## Proteome of mouse Hoxb8 progenitors and Hoxb8-derived neutrophils: wild-type, control and Scamp3 knockout cells before and after 4 days of differentiation (rows 1–197 of 2369)

Hoxb8 cells are mouse myeloid progenitors kept immortal by a conditionally active Hoxb8 transcription factor; switching it off lets them differentiate into neutrophils in culture. SCAMP3 is a membrane protein of the trans-Golgi network and endolysosomal system that has been linked to bacterial and viral infection. Wild-type cells, non-targeting control cells and Scamp3 knockout cells were profiled as undifferentiated progenitors (day 0) and after 4 days of neutrophil differentiation.

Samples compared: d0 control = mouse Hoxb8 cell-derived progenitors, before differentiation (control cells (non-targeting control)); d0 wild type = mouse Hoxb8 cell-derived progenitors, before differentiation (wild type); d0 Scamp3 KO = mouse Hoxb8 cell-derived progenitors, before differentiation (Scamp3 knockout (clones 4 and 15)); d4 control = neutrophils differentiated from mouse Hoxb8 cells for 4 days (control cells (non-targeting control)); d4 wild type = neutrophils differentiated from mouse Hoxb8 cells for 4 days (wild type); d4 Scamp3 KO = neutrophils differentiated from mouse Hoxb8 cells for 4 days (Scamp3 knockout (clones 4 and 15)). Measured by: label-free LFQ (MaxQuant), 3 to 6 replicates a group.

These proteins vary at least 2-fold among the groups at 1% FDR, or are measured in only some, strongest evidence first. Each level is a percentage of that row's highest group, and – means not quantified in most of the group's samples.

| Symbol | Accession | d0 control | d0 wild type | d0 Scamp3 KO | d4 control | d4 wild type | d4 Scamp3 KO |
| --- | --- | --- | --- | --- | --- | --- | --- |
| Syne1 | A0A1L1STC6 | <1 | <1 | <1 | 56 | 49 | 100 |
| C3 | P01027 | <1 | <1 | <1 | 100 | 82 | 37 |
| Padi4 | Q9Z183 | <1 | <1 | <1 | 69 | 100 | 88 |
| S100a9 | P31725 | <1 | <1 | <1 | 100 | 56 | 41 |
| Stfa3 | P35173 | <1 | <1 | – | 18 | 100 | 22 |
| Lyz2 | P08905 | <1 | <1 | <1 | 100 | 88 | 49 |
| Cybb | Q61093 | – | <1 | <1 | 80 | 100 | 55 |
| Mpeg1 | A1L314 | <1 | <1 | <1 | 72 | 100 | 94 |
| Stfa1 | P35175 | – | <1 | <1 | 100 | 83 | 72 |
| Itgam | P05555 | <1 | <1 | <1 | 100 | 83 | 92 |
| Agl | F8VPN4 | <1 | <1 | <1 | 53 | 100 | 96 |
| Stfa2 | P35174 | <1 | <1 | <1 | 91 | 100 | 74 |
| Slc27a4 | Q91VE0 | 2 | 2 | <1 | 100 | 78 | 92 |
| Anxa1 | P10107 | 3 | 3 | 2 | 100 | 75 | 66 |
| Ckap4 | Q8BMK4 | <1 | 7 | 11 | 9 | 87 | 100 |
| Itgb2 | P11835 | 3 | 4 | 3 | 100 | 85 | 89 |
| Sorl1 | O88307 | 1 | <1 | 3 | 71 | 75 | 100 |
| Hsd11b1 | P50172 | 2 | <1 | <1 | 100 | 32 | 53 |
| Kpna2 | P52293 | 67 | 62 | 100 | <1 | <1 | 3 |
| Lsp1 | P19973 | <1 | <1 | 1 | 92 | 100 | 45 |
| Chi3l1 | Q61362 | <1 | <1 | <1 | 81 | 100 | 28 |
| Blvrb | Q923D2 | <1 | 5 | 5 | 48 | 72 | 100 |
| Glipr2 | Q9CYL5 | 1 | – | 1 | 99 | 100 | 79 |
| Adgre5 | Q9Z0M6 | 3 | 4 | 9 | 78 | 69 | 100 |
| Mcemp1 | Q9D8U6 | <1 | – | 2 | 95 | 92 | 100 |
| Ftl1 | P29391 | 7 | 3 | 6 | 76 | 55 | 100 |
| Pglyrp1 | O88593 | 1 | <1 | <1 | 100 | 66 | 27 |
| Gsn | P13020 | 4 | 5 | 2 | 87 | 100 | 75 |
| Thbs1 | P35441 | 1 | 2 | 2 | 75 | 100 | 44 |
| Pygl | Q9ET01 | 5 | 6 | 5 | 85 | 100 | 79 |
| Hexb | P20060 | 6 | 8 | 6 | 100 | 79 | 60 |
| Csta3 | Q6IE28 | – | <1 | 1 | 54 | 100 | 57 |
| Dock5 | B2RY04 | 4 | 3 | 2 | 78 | 67 | 100 |
| Lcn2 | P11672 | – | – | <1 | 100 | 63 | 18 |
| Cnbp | P53996 | 35 | 100 | 83 | 2 | 3 | <1 |
| Cluh | Q5SW19 | 82 | 92 | 100 | 2 | – | <1 |
| Niban1 | Q3UW53 | 1 | 3 | 2 | 100 | 99 | 81 |
| Ncf4 | P97369 | 9 | 6 | 7 | 100 | 66 | 75 |
| Slc2a3 | P32037 | – | <1 | <1 | 100 | 85 | 78 |
| Nolc1 | E9Q5C9 | 91 | 100 | 96 | 2 | 2 | 2 |
| Flot2 | Q60634 | 2 | 4 | 6 | 80 | 91 | 100 |
| Gsdme | Q9Z2D3 | 3 | 7 | 4 | 79 | 100 | 99 |
| Ncf1 | Q09014 | 6 | 8 | 7 | 100 | 74 | 75 |
| Prdx5 | P99029 | 6 | 6 | 5 | 88 | 100 | 70 |
| Xdh | Q00519 | 1 | 1 | 2 | 46 | 100 | 70 |
| G6pdx | Q00612 | 5 | 7 | 6 | 90 | 100 | 76 |
| Adpgk | Q8VDL4 | 7 | 7 | 8 | 97 | 100 | 90 |
| Rab3d | P35276 | 3 | 3 | 6 | 100 | 84 | 90 |
| Gda | Q9R111 | 4 | 3 | 5 | 83 | 100 | 78 |
| Sp140 | Q6NSQ5 | 2 | – | 1 | 100 | 43 | 64 |
| Fgd3 | O88842 | – | 5 | 3 | 77 | 99 | 100 |
| Pstpip2 | Q99M15 | – | 3 | 2 | 60 | 100 | 75 |
| Hck | P08103 | 14 | 6 | 12 | 100 | 70 | 86 |
| Ebna1bp2 | Q9D903 | 87 | 86 | 100 | 4 | 4 | 5 |
| Anxa2 | P07356 | 8 | 10 | 10 | 92 | 100 | 98 |
| Uhrf1 | Q8VDF2 | 100 | 68 | 67 | 8 | 1 | 12 |
| Anxa11 | P97384 | 10 | 12 | 12 | 99 | 87 | 100 |
| Nop2 | Q922K7 | 90 | 100 | 98 | 6 | 4 | 7 |
| Ano10 | Q8BH79 | 4 | 13 | 8 | 66 | 71 | 100 |
| Bysl | O54825 | 100 | 69 | 85 | 4 | 4 | 5 |
| Pbxip1 | Q3TVI8 | 5 | 4 | 5 | 93 | 82 | 100 |
| Slc25a24 | Q8BMD8 | 7 | 7 | 6 | 76 | 85 | 100 |
| Lyn | P25911 | 10 | 9 | 11 | 87 | 100 | 94 |
| Ncf2 | O70145 | 14 | 10 | 10 | 100 | 77 | 83 |
| Lipe | P54310 | 5 | 7 | 10 | 100 | 88 | 96 |
| Ppat | Q8CIH9 | 100 | 98 | 79 | 2 | 5 | 3 |
| Lrrk2 | Q5S006 | 2 | 3 | 3 | 33 | 69 | 100 |
| Rpap3 | Q9D706 | 92 | 100 | 99 | 5 | 9 | 4 |
| Dhrs7 | Q9CXR1 | 8 | 9 | 7 | 100 | 77 | 91 |
| Rgs14 | P97492 | – | 4 | 5 | 87 | 99 | 100 |
| Skap2 | Q3UND0 | 5 | 6 | 4 | 100 | 79 | 68 |
| Esyt2 | Q3TZZ7 | 12 | 7 | 6 | 100 | 75 | 78 |
| Glrx | Q9QUH0 | 2 | 3 | 3 | 79 | 100 | 40 |
| Flot1 | O08917 | 5 | 6 | 7 | 77 | 80 | 100 |
| Cpne3 | Q8BT60 | 10 | 14 | 13 | 95 | 100 | 88 |
| Stk17b | Q8BG48 | 5 | 4 | 5 | 100 | 80 | 89 |
| Lta4h | P24527 | 8 | 7 | 7 | 94 | 100 | 69 |
| Sun2 | Q8BJS4 | 10 | 12 | 10 | 89 | 69 | 100 |
| Ptprc | P06800 | 15 | 13 | 11 | 100 | 70 | 75 |
| Rif1 | Q6PR54 | 71 | 86 | 100 | 6 | 2 | 8 |
| Kit | P05532 | 63 | 100 | 47 | 4 | – | 3 |
| Cd177 | Q8R2S8 | – | – | 1 | 100 | 42 | 36 |
| Msra | Q9D6Y7 | 8 | 9 | 8 | 80 | 100 | 92 |
| Crat | P47934 | 7 | 8 | 5 | 16 | 100 | 54 |
| Ddx27 | Q921N6 | 100 | 52 | 99 | 3 | – | 2 |
| Trpv2 | Q9WTR1 | 4 | 5 | 4 | 43 | 46 | 100 |
| Myo1f | P70248 | 11 | 9 | 8 | 100 | 74 | 79 |
| Dgat1 | Q9Z2A7 | 3 | 6 | – | 100 | 77 | 93 |
| Plscr1 | Q9JJ00 | 8 | 8 | 8 | 76 | 89 | 100 |
| Rab32 | Q9CZE3 | 15 | 10 | 14 | 100 | 84 | 86 |
| Tpd52 | Q62393 | 8 | 8 | 9 | 66 | 100 | 73 |
| Hip1r | Q9JKY5 | 4 | 6 | 6 | 28 | 100 | 55 |
| Sqor | Q9R112 | – | – | – | – | 100 | <1 |
| Msto1 | Q2YDW2 | 100 | 77 | 78 | 3 | 2 | 7 |
| Sirpa | P97797 | 13 | 10 | 12 | 100 | 74 | 78 |
| Cemip2 | Q5FWI3 | 4 | 7 | 5 | 100 | 55 | 97 |
| Gnl3 | Q8CI11 | 77 | 90 | 100 | 9 | 3 | 19 |
| Tcn2 | O88968 | 3 | 5 | – | 100 | 71 | 35 |
| Pik3cb | Q8BTI9 | 7 | 9 | 11 | 90 | 100 | 87 |
| Fmnl1 | Q9JL26 | 13 | 13 | 13 | 100 | 76 | 93 |
| Rps6ka2 | Q9WUT3 | 54 | 2 | 27 | 100 | 21 | 86 |
| Hvcn1 | Q3U2S8 | 6 | 5 | 5 | 100 | 84 | 70 |
| Impdh1 | P50096 | 64 | 100 | 83 | 2 | – | 2 |
| Acsl1 | P41216 | 12 | 13 | 13 | 81 | 95 | 100 |
| Lamp2 | P17047 | 13 | 14 | 14 | 98 | 80 | 100 |
| Fth1 | P09528 | 13 | 9 | 13 | 78 | 60 | 100 |
| Rab27a | Q9ERI2 | 10 | 10 | 13 | 75 | 84 | 100 |
| Pik3ap1 | Q9EQ32 | 16 | 11 | 9 | 88 | 74 | 100 |
| Aldh3a2 | P47740 | 12 | 11 | 10 | 86 | 88 | 100 |
| Cyth4 | Q80YW0 | 8 | 15 | 9 | 59 | 75 | 100 |
| Polr1c | P52432 | 100 | 86 | 88 | 13 | 6 | 13 |
| Naip2 | Q9QUK4 | 7 | 6 | 8 | 83 | 79 | 100 |
| Lyar | Q08288 | 100 | 54 | 78 | 6 | 2 | 4 |
| Rrm2 | P11157 | 100 | 82 | 91 | 5 | 2 | 7 |
| Gbe1 | Q9D6Y9 | 6 | 5 | 5 | 60 | 100 | 79 |
| S100a6 | P14069 | <1 | 7 | 2 | 46 | 100 | 86 |
| Lbp | Q61805 | 2 | 3 | 5 | 100 | 96 | 22 |
| Ftsj3 | Q9DBE9 | 100 | 55 | 95 | 8 | 5 | 7 |
| Tcirg1 | Q9JHF5 | 14 | 9 | 11 | 100 | 79 | 90 |
| Nol6 | Q8R5K4 | 93 | 79 | 100 | 6 | 4 | 12 |
| Dstn | Q9R0P5 | 5 | 6 | 6 | 100 | 94 | 56 |
| Galns | Q571E4 | 13 | 9 | 12 | 100 | 91 | 63 |
| Serpinb1a | Q9D154 | 9 | 7 | 8 | 100 | 50 | 51 |
| Agpat2 | Q8K3K7 | 9 | 12 | 11 | 93 | 100 | 92 |
| Stom | P54116 | 8 | 11 | 10 | 69 | 67 | 100 |
| Ubap2 | Q91VX2 | 100 | 90 | 84 | 5 | 8 | 2 |
| Nlrx1 | Q3TL44 | 7 | 11 | 9 | 71 | 93 | 100 |
| Mpp1 | P70290 | 11 | 10 | 17 | 91 | 86 | 100 |
| Ctnnd1 | P30999 | 100 | 44 | 57 | 3 | 2 | 6 |
| Sri | Q6P069 | 11 | 11 | 10 | 94 | 100 | 72 |
| Chst12 | Q99LL3 | 5 | 6 | 7 | 100 | 53 | 85 |
| 1600014C10Rik | Q8WUR0 | 5 | 6 | 6 | 43 | 100 | 44 |
| Gas7 | Q60780 | 3 | 3 | 9 | 38 | 100 | 72 |
| Gtf2i | Q9ESZ8 | 91 | 100 | 91 | 17 | 2 | 21 |
| Actn1 | Q7TPR4 | 13 | 11 | 9 | 100 | 91 | 55 |
| Synj1 | Q8CHC4 | 12 | 12 | 8 | 100 | 100 | 84 |
| Lamp1 | P11438 | 15 | 14 | 14 | 81 | 74 | 100 |
| Atp6v0d1 | P51863 | 18 | 17 | 16 | 100 | 83 | 97 |
| Wdr12 | Q9JJA4 | 100 | 78 | 83 | 15 | 4 | 11 |
| Mat2a | Q3THS6 | 91 | 91 | 100 | 18 | 21 | 18 |
| Dhrs1 | Q99L04 | 12 | 12 | 13 | 100 | 69 | 73 |
| Fhod1 | Q6P9Q4 | 14 | 16 | 11 | 67 | 100 | 91 |
| Uck2 | Q99PM9 | 100 | 46 | 47 | 7 | 4 | 5 |
| Atp8a1 | P70704 | 4 | 4 | 10 | 72 | 100 | 94 |
| Ces1d | Q8VCT4 | 15 | 11 | 3 | 67 | 100 | 26 |
| Cyba | Q61462 | – | 2 | 2 | 29 | 100 | 24 |
| Rnasel | Q05921 | 12 | 12 | 9 | 82 | 97 | 100 |
| Slc12a9 | Q99MR3 | 6 | 7 | 7 | 71 | 44 | 100 |
| Mrto4 | Q9D0I8 | 100 | 100 | 96 | 5 | 15 | 17 |
| Anxa5 | P48036 | 14 | 27 | 20 | 70 | 86 | 100 |
| Ptprj | Q64455 | – | 4 | – | 40 | 57 | 100 |
| Mroh1 | E0CZ22 | 8 | 16 | 7 | 45 | 74 | 100 |
| Wdhd1 | P59328 | 96 | 100 | 94 | 4 | 13 | 13 |
| Pfkfb4 | Q6DTY7 | 11 | 12 | 6 | 71 | 98 | 100 |
| Gca | Q8VC88 | – | 11 | 22 | – | 100 | 97 |
| Ppt1 | O88531 | 13 | 13 | 14 | 81 | 100 | 54 |
| Adnp | Q9Z103 | 100 | 91 | 72 | 9 | 9 | 4 |
| Arsb | P50429 | 11 | 14 | 13 | 85 | 100 | 61 |
| Gemin5 | Q8BX17 | 93 | 100 | 88 | 5 | 7 | 11 |
| Usp10 | P52479 | 80 | 87 | 100 | 13 | 11 | 15 |
| Hgsnat | Q3UDW8 | 8 | 10 | 11 | 38 | 58 | 100 |
| Ada | P03958 | 11 | 11 | 13 | 94 | 100 | 66 |
| Slc12a6 | Q924N4 | 13 | 15 | 18 | 98 | 71 | 100 |
| Hells | Q60848 | 100 | 69 | 85 | 22 | 4 | 31 |
| Ostf1 | Q62422 | 11 | 13 | 13 | 91 | 100 | 70 |
| Cnn2 | Q08093 | 12 | 16 | 13 | 100 | 95 | 66 |
| Aifm2 | Q8BUE4 | 7 | 7 | 8 | 44 | 63 | 100 |
| Fubp3 | A2AJ72 | 100 | 90 | 83 | 8 | 6 | 15 |
| Npm3 | Q9CPP0 | 100 | 88 | 90 | 7 | 14 | 11 |
| Fes | P16879 | 22 | 19 | 18 | 91 | 82 | 100 |
| Mta1 | Q8K4B0 | 100 | 65 | 67 | 9 | 8 | 7 |
| Ugp2 | Q91ZJ5 | 15 | 15 | 17 | 89 | 100 | 92 |
| Rnf13 | O54965 | 11 | 11 | 12 | 100 | 63 | 97 |
| Hmgcs1 | Q8JZK9 | 95 | 100 | 68 | 9 | 5 | 15 |
| Pdcd11 | Q6NS46 | 100 | 95 | 88 | 15 | 3 | 19 |
| Lpgat1 | Q91YX5 | 13 | 8 | 9 | 100 | 67 | 93 |
| Impdh2 | P24547 | 84 | 85 | 100 | 16 | 15 | 20 |
| Capn1 | O35350 | 15 | 18 | 15 | 98 | 100 | 74 |
| Nadk | P58058 | 12 | 10 | 11 | 90 | 100 | 76 |
| Pus7 | Q91VU7 | 76 | 60 | 100 | 2 | – | 3 |
| Cotl1 | Q9CQI6 | 13 | 15 | 12 | 94 | 100 | 76 |
| Add3 | A0A494B9K4 | 8 | 7 | 14 | 72 | 87 | 100 |
| Rgs19 | Q9CX84 | 21 | 13 | 16 | 100 | 79 | 92 |
| S100a13 | P97352 | 12 | 13 | 14 | 76 | 100 | 71 |
| Kif13b | A0A286YCV9 | 14 | 22 | 25 | 86 | 100 | 96 |
| Prkd2 | Q8BZ03 | 11 | 19 | 14 | 79 | 100 | 82 |
| Rab8b | P61028 | 14 | 17 | 16 | 100 | 83 | 92 |
| Arhgap9 | Q8QZW8 | 16 | 14 | 11 | 100 | 85 | 99 |
| Rab11fip1 | Q9D620 | 15 | 10 | 11 | 94 | 100 | 91 |
| Utp15 | Q8C7V3 | 100 | 91 | 97 | 12 | 4 | 11 |
| Aamp | J3QN89 | 100 | 71 | 79 | 22 | 7 | 22 |
| Ptk2b | Q9QVP9 | 16 | 23 | 19 | 92 | 100 | 93 |
| Muc13 | P19467 | 45 | 100 | 25 | – | 4 | 3 |
| Cmss1 | Q9CZT6 | 80 | 77 | 100 | 22 | 16 | 11 |
| Il16 | O54824 | 11 | 12 | 11 | 94 | 100 | 81 |
| Mvp | Q9EQK5 | 21 | 18 | 21 | 92 | 98 | 100 |
| Cd84 | Q18PI6 | – | 10 | 7 | 100 | 59 | 83 |

Proteins that peak after differentiation include classic neutrophil granule and effector components such as S100-A9, lysozyme C-2, NADPH oxidase 2 (Cybb), PAD4, the stefins, chitinase-3-like protein 1 and the integrins CD11b and CD18, while importin alpha-1, MCMBP and NOC2L are highest in the proliferating progenitors. Differences among genotypes within one day are much smaller than the effect of differentiation. Replicates within each group are repeat cultures of the same cell line, not independent animals. The knockout group combines two independently derived clones, so part of any knockout-specific difference may reflect clonal variation.